Proteome of Neorhodopirellula sp. strain 913 cells grown on mannose, fucose, laminarin or brown-algal fucoidans

Neorhodopirellula sp. strain 913 is a marine planctomycete isolated from the microbiome of the brown alga Fucus spiralis. Cell pellets were taken from cultures given one of five carbon sources: the simple sugars mannose or L-fucose, the brown-algal storage glucan laminarin, or fucoidan extracted from Fucus or from Undaria. Fucoidans are sulfated, fucose-rich cell-wall polysaccharides that resist breakdown, and bacteria that use them typically express clusters of glycoside hydrolases, sulfatases and transporters called polysaccharide utilization loci.

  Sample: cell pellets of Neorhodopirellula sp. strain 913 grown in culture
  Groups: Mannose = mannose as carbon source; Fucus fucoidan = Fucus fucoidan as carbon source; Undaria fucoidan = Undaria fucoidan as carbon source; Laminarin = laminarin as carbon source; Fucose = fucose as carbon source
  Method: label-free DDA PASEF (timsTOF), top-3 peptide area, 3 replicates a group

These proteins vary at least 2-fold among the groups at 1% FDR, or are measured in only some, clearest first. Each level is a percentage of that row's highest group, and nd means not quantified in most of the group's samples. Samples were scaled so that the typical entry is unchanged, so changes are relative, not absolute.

{"id": "PPICCKHO_04957", "description": "hypothetical protein", "Mannose": "nd", "Fucus fucoidan": 100, "Undaria fucoidan": "<1", "Laminarin": "nd", "Fucose": "nd"}
{"id": "PPICCKHO_01206", "description": "hypothetical protein", "Mannose": "nd", "Fucus fucoidan": 100, "Undaria fucoidan": "<1", "Laminarin": "nd", "Fucose": "nd"}
{"id": "PPICCKHO_02410", "description": "hypothetical protein", "Mannose": 4, "Fucus fucoidan": 19, "Undaria fucoidan": 100, "Laminarin": "<1", "Fucose": "<1"}
{"id": "PPICCKHO_02024", "description": "hypothetical protein", "Mannose": 9, "Fucus fucoidan": 99, "Undaria fucoidan": 100, "Laminarin": 4, "Fucose": "<1"}
{"id": "PPICCKHO_03846", "description": "hypothetical protein", "Mannose": "nd", "Fucus fucoidan": 3, "Undaria fucoidan": 100, "Laminarin": "nd", "Fucose": "<1"}
{"id": "PPICCKHO_01678", "description": "hypothetical protein", "Mannose": 3, "Fucus fucoidan": 25, "Undaria fucoidan": 100, "Laminarin": 3, "Fucose": 2}
{"id": "PPICCKHO_00668", "description": "hypothetical protein", "Mannose": 3, "Fucus fucoidan": 32, "Undaria fucoidan": 100, "Laminarin": "<1", "Fucose": 2}
{"id": "PPICCKHO_03965", "description": "Rhamnulokinase", "Mannose": 5, "Fucus fucoidan": 31, "Undaria fucoidan": 29, "Laminarin": "<1", "Fucose": 100}
{"id": "PPICCKHO_03399", "description": "hypothetical protein", "Mannose": "nd", "Fucus fucoidan": 1, "Undaria fucoidan": 100, "Laminarin": "nd", "Fucose": "nd"}
{"id": "PPICCKHO_02733", "description": "Zinc-type alcohol dehydrogenase-like protein", "Mannose": 4, "Fucus fucoidan": 5, "Undaria fucoidan": 2, "Laminarin": "nd", "Fucose": 100}
{"id": "PPICCKHO_02895", "description": "hypothetical protein", "Mannose": 2, "Fucus fucoidan": 3, "Undaria fucoidan": 4, "Laminarin": 100, "Fucose": "nd"}
{"id": "PPICCKHO_02131", "description": "hypothetical protein", "Mannose": 3, "Fucus fucoidan": 27, "Undaria fucoidan": 100, "Laminarin": 3, "Fucose": "<1"}
{"id": "PPICCKHO_01836", "description": "hypothetical protein", "Mannose": 26, "Fucus fucoidan": 2, "Undaria fucoidan": 7, "Laminarin": 31, "Fucose": 100}
{"id": "PPICCKHO_01751", "description": "Efflux pump membrane transporter BepE", "Mannose": 4, "Fucus fucoidan": 36, "Undaria fucoidan": 100, "Laminarin": 1, "Fucose": 13}
{"id": "PPICCKHO_05592", "description": "hypothetical protein", "Mannose": 64, "Fucus fucoidan": 24, "Undaria fucoidan": 2, "Laminarin": 28, "Fucose": 100}
{"id": "PPICCKHO_00755", "description": "hypothetical protein", "Mannose": 14, "Fucus fucoidan": 51, "Undaria fucoidan": 100, "Laminarin": 26, "Fucose": 2}
{"id": "PPICCKHO_03602", "description": "Polyol:NADP oxidoreductase", "Mannose": 8, "Fucus fucoidan": 19, "Undaria fucoidan": 100, "Laminarin": 2, "Fucose": 1}
{"id": "PPICCKHO_04662", "description": "hypothetical protein", "Mannose": "nd", "Fucus fucoidan": 2, "Undaria fucoidan": 100, "Laminarin": "nd", "Fucose": "nd"}
{"id": "PPICCKHO_01469", "description": "Histidinol-phosphate aminotransferase", "Mannose": 100, "Fucus fucoidan": 6, "Undaria fucoidan": 3, "Laminarin": 33, "Fucose": 63}
{"id": "PPICCKHO_02023", "description": "hypothetical protein", "Mannose": 11, "Fucus fucoidan": 100, "Undaria fucoidan": 43, "Laminarin": 4, "Fucose": "nd"}
{"id": "PPICCKHO_01980", "description": "hypothetical protein", "Mannose": "nd", "Fucus fucoidan": 5, "Undaria fucoidan": 100, "Laminarin": "nd", "Fucose": "nd"}
{"id": "PPICCKHO_02894", "description": "hypothetical protein", "Mannose": "nd", "Fucus fucoidan": 4, "Undaria fucoidan": 14, "Laminarin": 100, "Fucose": "nd"}
{"id": "PPICCKHO_00566", "description": "hypothetical protein", "Mannose": 6, "Fucus fucoidan": 47, "Undaria fucoidan": 100, "Laminarin": "nd", "Fucose": 2}
{"id": "PPICCKHO_03833", "description": "hypothetical protein", "Mannose": 42, "Fucus fucoidan": 13, "Undaria fucoidan": 4, "Laminarin": 100, "Fucose": 62}
{"id": "PPICCKHO_04982", "description": "hypothetical protein", "Mannose": "nd", "Fucus fucoidan": 100, "Undaria fucoidan": 3, "Laminarin": "nd", "Fucose": "nd"}
{"id": "PPICCKHO_01406", "description": "Aldo-keto reductase YhdN", "Mannose": 100, "Fucus fucoidan": 35, "Undaria fucoidan": 4, "Laminarin": 88, "Fucose": 95}
{"id": "PPICCKHO_02542", "description": "hypothetical protein", "Mannose": 100, "Fucus fucoidan": 25, "Undaria fucoidan": 4, "Laminarin": 58, "Fucose": 86}
{"id": "PPICCKHO_05671", "description": "hypothetical protein", "Mannose": 6, "Fucus fucoidan": 48, "Undaria fucoidan": 100, "Laminarin": 8, "Fucose": 4}
{"id": "PPICCKHO_05440", "description": "GTP-binding protein TypA/BipA", "Mannose": 66, "Fucus fucoidan": 34, "Undaria fucoidan": 5, "Laminarin": 78, "Fucose": 100}
{"id": "PPICCKHO_04894", "description": "hypothetical protein", "Mannose": 100, "Fucus fucoidan": 10, "Undaria fucoidan": 6, "Laminarin": 56, "Fucose": 60}
{"id": "PPICCKHO_04668", "description": "hypothetical protein", "Mannose": 13, "Fucus fucoidan": 34, "Undaria fucoidan": 100, "Laminarin": 5, "Fucose": 7}
{"id": "PPICCKHO_05670", "description": "hypothetical protein", "Mannose": 13, "Fucus fucoidan": 35, "Undaria fucoidan": 100, "Laminarin": 10, "Fucose": 6}
{"id": "PPICCKHO_00620", "description": "hypothetical protein", "Mannose": 27, "Fucus fucoidan": 31, "Undaria fucoidan": 5, "Laminarin": 98, "Fucose": 100}
{"id": "PPICCKHO_04297", "description": "hypothetical protein", "Mannose": "nd", "Fucus fucoidan": 6, "Undaria fucoidan": 100, "Laminarin": "nd", "Fucose": "nd"}
{"id": "PPICCKHO_04767", "description": "Aminomethyltransferase", "Mannose": 81, "Fucus fucoidan": 4, "Undaria fucoidan": 9, "Laminarin": 60, "Fucose": 100}
{"id": "PPICCKHO_05960", "description": "hypothetical protein", "Mannose": 53, "Fucus fucoidan": 16, "Undaria fucoidan": 4, "Laminarin": 22, "Fucose": 100}
{"id": "PPICCKHO_05719", "description": "hypothetical protein", "Mannose": "nd", "Fucus fucoidan": 46, "Undaria fucoidan": 100, "Laminarin": 4, "Fucose": 47}
{"id": "PPICCKHO_06019", "description": "hypothetical protein", "Mannose": "nd", "Fucus fucoidan": 23, "Undaria fucoidan": 100, "Laminarin": 4, "Fucose": 6}
{"id": "PPICCKHO_03982", "description": "Aminodeoxyfutalosine synthase", "Mannose": 31, "Fucus fucoidan": 19, "Undaria fucoidan": 4, "Laminarin": 68, "Fucose": 100}
{"id": "PPICCKHO_00197", "description": "hypothetical protein", "Mannose": 100, "Fucus fucoidan": 14, "Undaria fucoidan": 8, "Laminarin": 74, "Fucose": 93}
{"id": "PPICCKHO_03285", "description": "hypothetical protein", "Mannose": 43, "Fucus fucoidan": 25, "Undaria fucoidan": 7, "Laminarin": 49, "Fucose": 100}
{"id": "PPICCKHO_00735", "description": "hypothetical protein", "Mannose": 7, "Fucus fucoidan": 11, "Undaria fucoidan": 100, "Laminarin": 4, "Fucose": "nd"}
{"id": "PPICCKHO_03805", "description": "hypothetical protein", "Mannose": 5, "Fucus fucoidan": 62, "Undaria fucoidan": 100, "Laminarin": 17, "Fucose": "nd"}
{"id": "PPICCKHO_03365", "description": "dTDP-glucose 4 6-dehydratase 2", "Mannose": 76, "Fucus fucoidan": 15, "Undaria fucoidan": 4, "Laminarin": 86, "Fucose": 100}
{"id": "PPICCKHO_01644", "description": "FKBP-type 22 kDa peptidyl-prolyl cis-trans isomerase", "Mannose": 9, "Fucus fucoidan": 25, "Undaria fucoidan": 100, "Laminarin": 17, "Fucose": 8}
{"id": "PPICCKHO_05307", "description": "Alpha-amylase 1", "Mannose": 38, "Fucus fucoidan": 14, "Undaria fucoidan": 5, "Laminarin": 59, "Fucose": 100}
{"id": "PPICCKHO_03963", "description": "L-fucose isomerase", "Mannose": 11, "Fucus fucoidan": 31, "Undaria fucoidan": 18, "Laminarin": 8, "Fucose": 100}
{"id": "PPICCKHO_00367", "description": "Lysine--tRNA ligase", "Mannose": 82, "Fucus fucoidan": 26, "Undaria fucoidan": 9, "Laminarin": 100, "Fucose": 85}
{"id": "PPICCKHO_01370", "description": "hypothetical protein", "Mannose": "nd", "Fucus fucoidan": 8, "Undaria fucoidan": 100, "Laminarin": "nd", "Fucose": "nd"}
{"id": "PPICCKHO_02318", "description": "hypothetical protein", "Mannose": "nd", "Fucus fucoidan": 7, "Undaria fucoidan": 100, "Laminarin": "nd", "Fucose": "nd"}
{"id": "PPICCKHO_01982", "description": "hypothetical protein", "Mannose": "nd", "Fucus fucoidan": 7, "Undaria fucoidan": 100, "Laminarin": "nd", "Fucose": "nd"}
{"id": "PPICCKHO_04540", "description": "hypothetical protein", "Mannose": 100, "Fucus fucoidan": 13, "Undaria fucoidan": 11, "Laminarin": 30, "Fucose": 25}
{"id": "PPICCKHO_04952", "description": "hypothetical protein", "Mannose": 100, "Fucus fucoidan": 15, "Undaria fucoidan": 8, "Laminarin": 81, "Fucose": 83}
{"id": "PPICCKHO_01004", "description": "hypothetical protein", "Mannose": 58, "Fucus fucoidan": 39, "Undaria fucoidan": 11, "Laminarin": 85, "Fucose": 100}
{"id": "PPICCKHO_05469", "description": "Periplasmic serine endoprotease DegP", "Mannose": 10, "Fucus fucoidan": 14, "Undaria fucoidan": "nd", "Laminarin": "nd", "Fucose": 100}
{"id": "PPICCKHO_03415", "description": "hypothetical protein", "Mannose": "nd", "Fucus fucoidan": 9, "Undaria fucoidan": 100, "Laminarin": "nd", "Fucose": "nd"}
{"id": "PPICCKHO_05809", "description": "hypothetical protein", "Mannose": "nd", "Fucus fucoidan": 11, "Undaria fucoidan": 100, "Laminarin": "nd", "Fucose": "nd"}
{"id": "PPICCKHO_01554", "description": "Inositol 2-dehydrogenase/D-chiro-inositol 3-dehydrogenase", "Mannose": 92, "Fucus fucoidan": 15, "Undaria fucoidan": "nd", "Laminarin": 100, "Fucose": 61}
{"id": "PPICCKHO_01189", "description": "hypothetical protein", "Mannose": "nd", "Fucus fucoidan": 10, "Undaria fucoidan": 100, "Laminarin": "nd", "Fucose": "nd"}
{"id": "PPICCKHO_03877", "description": "hypothetical protein", "Mannose": 64, "Fucus fucoidan": 46, "Undaria fucoidan": 13, "Laminarin": 100, "Fucose": 76}
{"id": "PPICCKHO_05436", "description": "Sulfate adenylyltransferase subunit 2", "Mannose": 69, "Fucus fucoidan": 27, "Undaria fucoidan": 11, "Laminarin": 78, "Fucose": 100}
{"id": "PPICCKHO_02779", "description": "hypothetical protein", "Mannose": 100, "Fucus fucoidan": 52, "Undaria fucoidan": 14, "Laminarin": 86, "Fucose": 92}
{"id": "PPICCKHO_05190", "description": "Vitamin B12 import ATP-binding protein BtuD", "Mannose": 63, "Fucus fucoidan": 81, "Undaria fucoidan": 13, "Laminarin": 31, "Fucose": 100}
{"id": "PPICCKHO_02892", "description": "hypothetical protein", "Mannose": 39, "Fucus fucoidan": 39, "Undaria fucoidan": 90, "Laminarin": 100, "Fucose": 13}
{"id": "PPICCKHO_00096", "description": "Threonine--tRNA ligase", "Mannose": 100, "Fucus fucoidan": 25, "Undaria fucoidan": 14, "Laminarin": 70, "Fucose": 72}
{"id": "PPICCKHO_04891", "description": "hypothetical protein", "Mannose": 77, "Fucus fucoidan": 30, "Undaria fucoidan": 15, "Laminarin": 100, "Fucose": 78}
{"id": "PPICCKHO_05909", "description": "Protein YghO", "Mannose": 87, "Fucus fucoidan": 58, "Undaria fucoidan": 15, "Laminarin": 100, "Fucose": 74}
{"id": "PPICCKHO_03283", "description": "hypothetical protein", "Mannose": 52, "Fucus fucoidan": 30, "Undaria fucoidan": 16, "Laminarin": 37, "Fucose": 100}
{"id": "PPICCKHO_01865", "description": "hypothetical protein", "Mannose": "nd", "Fucus fucoidan": 46, "Undaria fucoidan": 100, "Laminarin": "nd", "Fucose": "nd"}

Most proteins that peak on the two fucoidans are unannotated hypothetical proteins, and several rise on both, as would be expected for a shared fucoidan-utilization machinery. A protein annotated as rhamnulokinase, a family related to the fuculokinases of fucose catabolism, and a zinc-type alcohol dehydrogenase both peak in cells grown on free fucose. More proteins were detected in the fucoidan-grown cells, so modest differences should be read with caution.